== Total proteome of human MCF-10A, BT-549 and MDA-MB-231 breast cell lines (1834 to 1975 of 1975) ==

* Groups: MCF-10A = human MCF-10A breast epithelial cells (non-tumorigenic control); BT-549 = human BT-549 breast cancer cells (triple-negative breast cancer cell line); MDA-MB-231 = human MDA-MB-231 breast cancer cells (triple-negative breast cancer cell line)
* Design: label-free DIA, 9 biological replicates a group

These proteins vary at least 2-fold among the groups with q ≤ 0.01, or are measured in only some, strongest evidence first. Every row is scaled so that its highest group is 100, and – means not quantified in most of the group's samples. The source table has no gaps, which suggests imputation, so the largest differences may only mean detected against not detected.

* XRCC1 – DNA repair protein XRCC1 [P18887] — MCF-10A = 24, BT-549 = 54, MDA-MB-231 = 100
* COPS7B – COP9 signalosome complex subunit 7b [Q9H9Q2] — MCF-10A = 100, BT-549 = 40, MDA-MB-231 = 42
* COPE – Coatomer subunit epsilon [O14579] — MCF-10A = 48, BT-549 = 87, MDA-MB-231 = 100
* CTCF – Transcriptional repressor CTCF [P49711] — MCF-10A = 100, BT-549 = 31, MDA-MB-231 = 31
* PAFAH1B2 – Platelet-activating factor acetylhydrolase IB subunit alpha2 [P68402] — MCF-10A = 87, BT-549 = 46, MDA-MB-231 = 100
* PPP1R13L – RelA-associated inhibitor [Q8WUF5] — MCF-10A = 100, BT-549 = 46, MDA-MB-231 = 99
* EXOSC9 – Exosome complex component RRP45 [Q06265] — MCF-10A = 50, BT-549 = 72, MDA-MB-231 = 100
* EGLN1 – Egl nine homolog 1 [Q9GZT9] — MCF-10A = 45, BT-549 = 100, MDA-MB-231 = 49
* THUMPD1 – THUMP domain-containing protein 1 [Q9NXG2] — MCF-10A = 100, BT-549 = 55, MDA-MB-231 = 43
* PPIE – Peptidyl-prolyl cis-trans isomerase E [Q9UNP9] — MCF-10A = 58, BT-549 = 42, MDA-MB-231 = 100
* CDK2 – Cyclin-dependent kinase 2 [P24941] — MCF-10A = 47, BT-549 = 100, MDA-MB-231 = 84
* DOCK7 – Dedicator of cytokinesis protein 7 [Q96N67] — MCF-10A = 35, BT-549 = 97, MDA-MB-231 = 100
* MFSD10 – Major facilitator superfamily domain-containing protein 10 [Q14728] — MCF-10A = 100, BT-549 = 44, MDA-MB-231 = 33
* UTP14A – U3 small nucleolar RNA-associated protein 14 homolog A [Q9BVJ6] — MCF-10A = 100, BT-549 = 71, MDA-MB-231 = 33
* GET4 – Golgi to ER traffic protein 4 homolog [Q7L5D6] — MCF-10A = 23, BT-549 = 100, MDA-MB-231 = 96
* GSK3B – Glycogen synthase kinase-3 beta [P49841] — MCF-10A = 89, BT-549 = 100, MDA-MB-231 = 44
* MRPS35 – Small ribosomal subunit protein mS35 [P82673] — MCF-10A = 100, BT-549 = 37, MDA-MB-231 = 56
* MIA2 – Melanoma inhibitory activity protein 2 [Q96PC5] — MCF-10A = 100, BT-549 = 38, MDA-MB-231 = 60
* CUL5 – Cullin-5 [Q93034] — MCF-10A = 83, BT-549 = 47, MDA-MB-231 = 100
* KIAA1671 – Uncharacterized protein KIAA1671 [Q9BY89] — MCF-10A = 100, BT-549 = 45, MDA-MB-231 = 39
* MRPL58 – Large ribosomal subunit protein mL62 [Q14197] — MCF-10A = 100, BT-549 = 35, MDA-MB-231 = 38
* MAPK14 – Mitogen-activated protein kinase 14 [Q16539] — MCF-10A = 37, BT-549 = 36, MDA-MB-231 = 100
* SELENBP1 – Methanethiol oxidase [Q13228] — MCF-10A = 100, BT-549 = 30, MDA-MB-231 = 49
* SSU72 – RNA polymerase II subunit A C-terminal domain phosphatase SSU72 [Q9NP77] — MCF-10A = 48, BT-549 = 100, MDA-MB-231 = 89
* BIN1 – Myc box-dependent-interacting protein 1 [O00499] — MCF-10A = 38, BT-549 = 38, MDA-MB-231 = 100
* BSDC1 – BSD domain-containing protein 1 [Q9NW68] — MCF-10A = 37, BT-549 = 100, MDA-MB-231 = 57
* GNL3L – Guanine nucleotide-binding protein-like 3-like protein [Q9NVN8] — MCF-10A = 27, BT-549 = 100, MDA-MB-231 = 67
* HOMER3 – Homer protein homolog 3 [Q9NSC5] — MCF-10A = 55, BT-549 = 100, MDA-MB-231 = 43
* TSNAX – Translin-associated protein X [Q99598] — MCF-10A = 100, BT-549 = 47, MDA-MB-231 = 50
* STBD1 – Starch-binding domain-containing protein 1 [O95210] — MCF-10A = 44, BT-549 = 70, MDA-MB-231 = 100
* MGAT1 – Alpha-1,3-mannosyl-glycoprotein 2-beta-N-acetylglucosaminyltransferase [P26572] — MCF-10A = 38, BT-549 = 100, MDA-MB-231 = 27
* ADNP – Activity-dependent neuroprotector homeobox protein [Q9H2P0] — MCF-10A = 50, BT-549 = 96, MDA-MB-231 = 100
* TRIM16 – Tripartite motif-containing protein 16 [O95361] — MCF-10A = 59, BT-549 = 32, MDA-MB-231 = 100
* AKAP13 – A-kinase anchor protein 13 [Q12802] — MCF-10A = 94, BT-549 = 43, MDA-MB-231 = 100
* MAD1L1 – Mitotic spindle assembly checkpoint protein MAD1 [Q9Y6D9] — MCF-10A = 37, BT-549 = 100, MDA-MB-231 = 92
* PDLIM3 – PDZ and LIM domain protein 3 [Q53GG5] — MCF-10A = 29, BT-549 = 100, MDA-MB-231 = 28
* ANKHD1 – Ankyrin repeat and KH domain-containing protein 1 [Q8IWZ3] — MCF-10A = 42, BT-549 = 100, MDA-MB-231 = 51
* GYS1 – Glycogen [starch] synthase, muscle [P13807] — MCF-10A = 96, BT-549 = 100, MDA-MB-231 = 27
* NUBP1 – Cytosolic Fe-S cluster assembly factor NUBP1 [P53384] — MCF-10A = 45, BT-549 = 61, MDA-MB-231 = 100
* RFX5 – DNA-binding protein RFX5 [P48382] — MCF-10A = 67, BT-549 = 100, MDA-MB-231 = 37
* SYNGR2 – Synaptogyrin-2 [O43760] — MCF-10A = 63, BT-549 = 33, MDA-MB-231 = 100
* LARS2 – Leucine--tRNA ligase, mitochondrial [Q15031] — MCF-10A = 100, BT-549 = 41, MDA-MB-231 = 43
* GOLGA7 – Golgin subfamily A member 7 [Q7Z5G4] — MCF-10A = 26, BT-549 = 100, MDA-MB-231 = 46
* RAB12 – Ras-related protein Rab-12 [Q6IQ22] — MCF-10A = 38, BT-549 = 50, MDA-MB-231 = 100
* MOB1A/MOB1B – MOB kinase activator 1A [Q9H8S9] — MCF-10A = 35, BT-549 = 59, MDA-MB-231 = 100
* CNOT9 – CCR4-NOT transcription complex subunit 9 [Q92600] — MCF-10A = 50, BT-549 = 100, MDA-MB-231 = 29
* ANKRD28 – Serine/threonine-protein phosphatase 6 regulatory ankyrin repeat subunit A [O15084] — MCF-10A = 33, BT-549 = 100, MDA-MB-231 = 32
* DAP – Death-associated protein 1 [P51397] — MCF-10A = 49, BT-549 = 39, MDA-MB-231 = 100
* CNPY3 – Protein canopy homolog 3 [Q9BT09] — MCF-10A = 44, BT-549 = 33, MDA-MB-231 = 100
* KIRREL1 – Kin of IRRE-like protein 1 [Q96J84] — MCF-10A = 100, BT-549 = 59, MDA-MB-231 = 33
* CAMSAP2 – Calmodulin-regulated spectrin-associated protein 2 [Q08AD1] — MCF-10A = 100, BT-549 = 66, MDA-MB-231 = 47
* KIFC1 – Kinesin-like protein KIFC1 [Q9BW19] — MCF-10A = 48, BT-549 = 90, MDA-MB-231 = 100
* BCL9L – B-cell CLL/lymphoma 9-like protein [Q86UU0] — MCF-10A = 100, BT-549 = 29, MDA-MB-231 = 73
* EPHB2 – Ephrin type-B receptor 2 [P29323] — MCF-10A = 38, BT-549 = 36, MDA-MB-231 = 100
* ARHGAP5 – Rho GTPase-activating protein 5 [Q13017] — MCF-10A = 36, BT-549 = 44, MDA-MB-231 = 100
* TBC1D23 – TBC1 domain family member 23 [Q9NUY8] — MCF-10A = 40, BT-549 = 61, MDA-MB-231 = 100
* SMCHD1 – Structural maintenance of chromosomes flexible hinge domain-containing protein 1 [A6NHR9] — MCF-10A = 39, BT-549 = 96, MDA-MB-231 = 100
* EDC3 – Enhancer of mRNA-decapping protein 3 [Q96F86] — MCF-10A = 57, BT-549 = 100, MDA-MB-231 = 35
* RPP38 – Ribonuclease P protein subunit p38 [P78345] — MCF-10A = 40, BT-549 = 100, MDA-MB-231 = 89
* AKT1S1 – Proline-rich AKT1 substrate 1 [Q96B36] — MCF-10A = 36, BT-549 = 100, MDA-MB-231 = 94
* ARL1 – ADP-ribosylation factor-like protein 1 [P40616] — MCF-10A = 100, BT-549 = 49, MDA-MB-231 = 58
* SPTLC1 – Serine palmitoyltransferase 1 [O15269] — MCF-10A = 99, BT-549 = 44, MDA-MB-231 = 100
* DERL1 – Derlin-1 [Q9BUN8] — MCF-10A = 81, BT-549 = 100, MDA-MB-231 = 43
* MCFD2 – Multiple coagulation factor deficiency protein 2 [Q8NI22] — MCF-10A = 100, BT-549 = 37, MDA-MB-231 = 45
* TJAP1 – Tight junction-associated protein 1 [Q5JTD0] — MCF-10A = 37, BT-549 = 73, MDA-MB-231 = 100
* ASAP1 – Arf-GAP with SH3 domain, ANK repeat and PH domain-containing protein 1 [Q9ULH1] — MCF-10A = 100, BT-549 = 41, MDA-MB-231 = 90
* WDFY1 – WD repeat and FYVE domain-containing protein 1 [Q8IWB7] — MCF-10A = 65, BT-549 = 50, MDA-MB-231 = 100
* DCTN3 – Dynactin subunit 3 [O75935] — MCF-10A = 48, BT-549 = 99, MDA-MB-231 = 100
* PIP4K2B – Phosphatidylinositol 5-phosphate 4-kinase type-2 beta [P78356] — MCF-10A = 100, BT-549 = 47, MDA-MB-231 = 92
* CD2AP – CD2-associated protein [Q9Y5K6] — MCF-10A = 48, BT-549 = 36, MDA-MB-231 = 100
* MARCHF5 – E3 ubiquitin-protein ligase MARCHF5 [Q9NX47] — MCF-10A = 100, BT-549 = 77, MDA-MB-231 = 34
* PRRC2A – Protein PRRC2A [P48634] — MCF-10A = 45, BT-549 = 100, MDA-MB-231 = 86
* ARFGEF1 – Brefeldin A-inhibited guanine nucleotide-exchange protein 1 [Q9Y6D6] — MCF-10A = 47, BT-549 = 100, MDA-MB-231 = 83
* RIOK1 – Serine/threonine-protein kinase RIO1 [Q9BRS2] — MCF-10A = 61, BT-549 = 100, MDA-MB-231 = 34
* GSK3A – Glycogen synthase kinase-3 alpha [P49840] — MCF-10A = 35, BT-549 = 49, MDA-MB-231 = 100
* CCS – Copper chaperone for superoxide dismutase [O14618] — MCF-10A = 45, BT-549 = 54, MDA-MB-231 = 100
* EPB41L1 – Band 4.1-like protein 1 [Q9H4G0] — MCF-10A = 37, BT-549 = 53, MDA-MB-231 = 100
* MRPS16 – Small ribosomal subunit protein bS16m [Q9Y3D3] — MCF-10A = 100, BT-549 = 35, MDA-MB-231 = 34
* OSBPL9 – Oxysterol-binding protein-related protein 9 [Q96SU4] — MCF-10A = 41, BT-549 = 33, MDA-MB-231 = 100
* FCF1 – rRNA-processing protein FCF1 homolog [Q9Y324] — MCF-10A = 100, BT-549 = 36, MDA-MB-231 = 34
* CFDP1 – Craniofacial development protein 1 [Q9UEE9] — MCF-10A = 44, BT-549 = 48, MDA-MB-231 = 100
* SMAD1 – Mothers against decapentaplegic homolog 1 [Q15797] — MCF-10A = 100, BT-549 = 32, MDA-MB-231 = 81
* KPNA4 – Importin subunit alpha-3 [O00629] — MCF-10A = 100, BT-549 = 74, MDA-MB-231 = 36
* TBC1D10A – TBC1 domain family member 10A [Q9BXI6] — MCF-10A = 69, BT-549 = 37, MDA-MB-231 = 100
* MINDY3 – Ubiquitin carboxyl-terminal hydrolase MINDY-3 [Q9H8M7] — MCF-10A = 54, BT-549 = 41, MDA-MB-231 = 100
* SLC7A1 – High affinity cationic amino acid transporter 1 [P30825] — MCF-10A = 40, BT-549 = 100, MDA-MB-231 = 73
* CXADR – Coxsackievirus and adenovirus receptor [P78310] — MCF-10A = 51, BT-549 = 100, MDA-MB-231 = 44
* BNIP3 – BCL2/adenovirus E1B 19 kDa protein-interacting protein 3 [Q12983] — MCF-10A = 42, BT-549 = 48, MDA-MB-231 = 100
* ARHGAP35 – Rho GTPase-activating protein 35 [Q9NRY4] — MCF-10A = 36, BT-549 = 86, MDA-MB-231 = 100
* GTF2F2 – General transcription factor IIF subunit 2 [P13984] — MCF-10A = 41, BT-549 = 100, MDA-MB-231 = 99
* CERT1 – Ceramide transfer protein [Q9Y5P4] — MCF-10A = 46, BT-549 = 100, MDA-MB-231 = 53
* AKT2 – RAC-beta serine/threonine-protein kinase [P31751] — MCF-10A = 42, BT-549 = 91, MDA-MB-231 = 100
* ELMOD2 – ELMO domain-containing protein 2 [Q8IZ81] — MCF-10A = 100, BT-549 = 36, MDA-MB-231 = 32
* XAB2 – Pre-mRNA-splicing factor SYF1 [Q9HCS7] — MCF-10A = 100, BT-549 = 34, MDA-MB-231 = 85
* LIN7C – Protein lin-7 homolog C [Q9NUP9] — MCF-10A = 40, BT-549 = 47, MDA-MB-231 = 100
* PPP4R2 – Serine/threonine-protein phosphatase 4 regulatory subunit 2 [Q9NY27] — MCF-10A = 47, BT-549 = 54, MDA-MB-231 = 100
* SNX17 – Sorting nexin-17 [Q15036] — MCF-10A = 48, BT-549 = 72, MDA-MB-231 = 100
* LSM1 – U6 snRNA-associated Sm-like protein LSm1 [O15116] — MCF-10A = 47, BT-549 = 100, MDA-MB-231 = 49
* MRPL3 – Large ribosomal subunit protein uL3m [P09001] — MCF-10A = 100, BT-549 = 42, MDA-MB-231 = 53
* SNTB1 – Beta-1-syntrophin [Q13884] — MCF-10A = 100, BT-549 = 44, MDA-MB-231 = 80
* CLPB – Mitochondrial disaggregase [Q9H078] — MCF-10A = 100, BT-549 = 51, MDA-MB-231 = 47
* GOPC – Golgi-associated PDZ and coiled-coil motif-containing protein [Q9HD26] — MCF-10A = 46, BT-549 = 100, MDA-MB-231 = 55
* MRPL48 – Large ribosomal subunit protein mL48 [Q96GC5] — MCF-10A = 100, BT-549 = 45, MDA-MB-231 = 78
* ZCCHC8 – Zinc finger CCHC domain-containing protein 8 [Q6NZY4] — MCF-10A = 47, BT-549 = 59, MDA-MB-231 = 100
* EPS15L1 – Epidermal growth factor receptor substrate 15-like 1 [Q9UBC2] — MCF-10A = 46, BT-549 = 58, MDA-MB-231 = 100
* LRWD1 – Leucine-rich repeat and WD repeat-containing protein 1 [Q9UFC0] — MCF-10A = 100, BT-549 = 48, MDA-MB-231 = 60
* CSTF2T – Cleavage stimulation factor subunit 2 tau variant [Q9H0L4] — MCF-10A = 62, BT-549 = 39, MDA-MB-231 = 100
* EHBP1 – EH domain-binding protein 1 [Q8NDI1] — MCF-10A = 46, BT-549 = 75, MDA-MB-231 = 100
* DNAJB12 – DnaJ homolog subfamily B member 12 [Q9NXW2] — MCF-10A = 41, BT-549 = 100, MDA-MB-231 = 38
* RRP8 – Ribosomal RNA-processing protein 8 [O43159] — MCF-10A = 100, BT-549 = 57, MDA-MB-231 = 46
* FYCO1 – FYVE and coiled-coil domain-containing protein 1 [Q9BQS8] — MCF-10A = 87, BT-549 = 47, MDA-MB-231 = 100
* LZIC – Protein LZIC [Q8WZA0] — MCF-10A = 48, BT-549 = 100, MDA-MB-231 = 59
* AAAS – Aladin [Q9NRG9] — MCF-10A = 100, BT-549 = 69, MDA-MB-231 = 43
* GNAI1 – Guanine nucleotide-binding protein G(i) subunit alpha-1 [P63096] — MCF-10A = 39, BT-549 = 100, MDA-MB-231 = 67
* RABEPK – Rab9 effector protein with kelch motifs [Q7Z6M1] — MCF-10A = 76, BT-549 = 100, MDA-MB-231 = 43
* CPNE2 – Copine-2 [Q96FN4] — MCF-10A = 43, BT-549 = 100, MDA-MB-231 = 59
* RAB35 – Ras-related protein Rab-35 [Q15286] — MCF-10A = 47, BT-549 = 66, MDA-MB-231 = 100
* PPP3R1 – Calcineurin subunit B type 1 [P63098] — MCF-10A = 57, BT-549 = 41, MDA-MB-231 = 100
* NFKBIB – NF-kappa-B inhibitor beta [Q15653] — MCF-10A = 56, BT-549 = 100, MDA-MB-231 = 45
* ZFP36L1 – mRNA decay activator protein ZFP36L1 [Q07352] — MCF-10A = 49, BT-549 = 100, MDA-MB-231 = 61
* NMNAT1 – Nicotinamide/nicotinic acid mononucleotide adenylyltransferase 1 [Q9HAN9] — MCF-10A = 53, BT-549 = 100, MDA-MB-231 = 47
* PPAN – Suppressor of SWI4 1 homolog [Q9NQ55] — MCF-10A = 100, BT-549 = 48, MDA-MB-231 = 80
* RFC4 – Replication factor C subunit 4 [P35249] — MCF-10A = 46, BT-549 = 77, MDA-MB-231 = 100
* EIF4G3 – Eukaryotic translation initiation factor 4 gamma 3 [O43432] — MCF-10A = 48, BT-549 = 91, MDA-MB-231 = 100
* MELTF – Melanotransferrin [P08582] — MCF-10A = 44, BT-549 = 50, MDA-MB-231 = 100
* WDR74 – WD repeat-containing protein 74 [Q6RFH5] — MCF-10A = 100, BT-549 = 59, MDA-MB-231 = 45
* RBBP5 – Retinoblastoma-binding protein 5 [Q15291] — MCF-10A = 91, BT-549 = 100, MDA-MB-231 = 49
* DAG1 – Dystroglycan 1 [Q14118] — MCF-10A = 43, BT-549 = 100, MDA-MB-231 = 68
* FZD7 – Frizzled-7 [O75084] — MCF-10A = 57, BT-549 = 41, MDA-MB-231 = 100
* EIF4A2 – Eukaryotic initiation factor 4A-II [Q14240] — MCF-10A = 49, BT-549 = 43, MDA-MB-231 = 100
* SLC43A3 – Equilibrative nucleobase transporter 1 [Q8NBI5] — MCF-10A = 97, BT-549 = 42, MDA-MB-231 = 100
* TRIP11 – Thyroid receptor-interacting protein 11 [Q15643] — MCF-10A = 48, BT-549 = 100, MDA-MB-231 = 90
* GMDS – GDP-mannose 4,6 dehydratase [O60547] — MCF-10A = 47, BT-549 = 100, MDA-MB-231 = 71
* TBC1D2 – TBC1 domain family member 2A [Q9BYX2] — MCF-10A = 45, BT-549 = 84, MDA-MB-231 = 100
* PPAT – Amidophosphoribosyltransferase [Q06203] — MCF-10A = 100, BT-549 = 45, MDA-MB-231 = 71
* CUL3 – Cullin-3 [Q13618] — MCF-10A = 100, BT-549 = 44, MDA-MB-231 = 58
* SMAP – Small acidic protein [O00193] — MCF-10A = 85, BT-549 = 50, MDA-MB-231 = 100
* LNPK – Endoplasmic reticulum junction formation protein lunapark [Q9C0E8] — MCF-10A = 57, BT-549 = 48, MDA-MB-231 = 100
* NELFE – Negative elongation factor E [P18615] — MCF-10A = 57, BT-549 = 44, MDA-MB-231 = 100
* EEFSEC – Selenocysteine-specific elongation factor [P57772] — MCF-10A = 100, BT-549 = 80, MDA-MB-231 = 49
* LRRC40 – Leucine-rich repeat-containing protein 40 [Q9H9A6] — MCF-10A = 49, BT-549 = 100, MDA-MB-231 = 55
* RBMS2 – RNA-binding motif, single-stranded-interacting protein 2 [Q15434] — MCF-10A = 49, BT-549 = 56, MDA-MB-231 = 100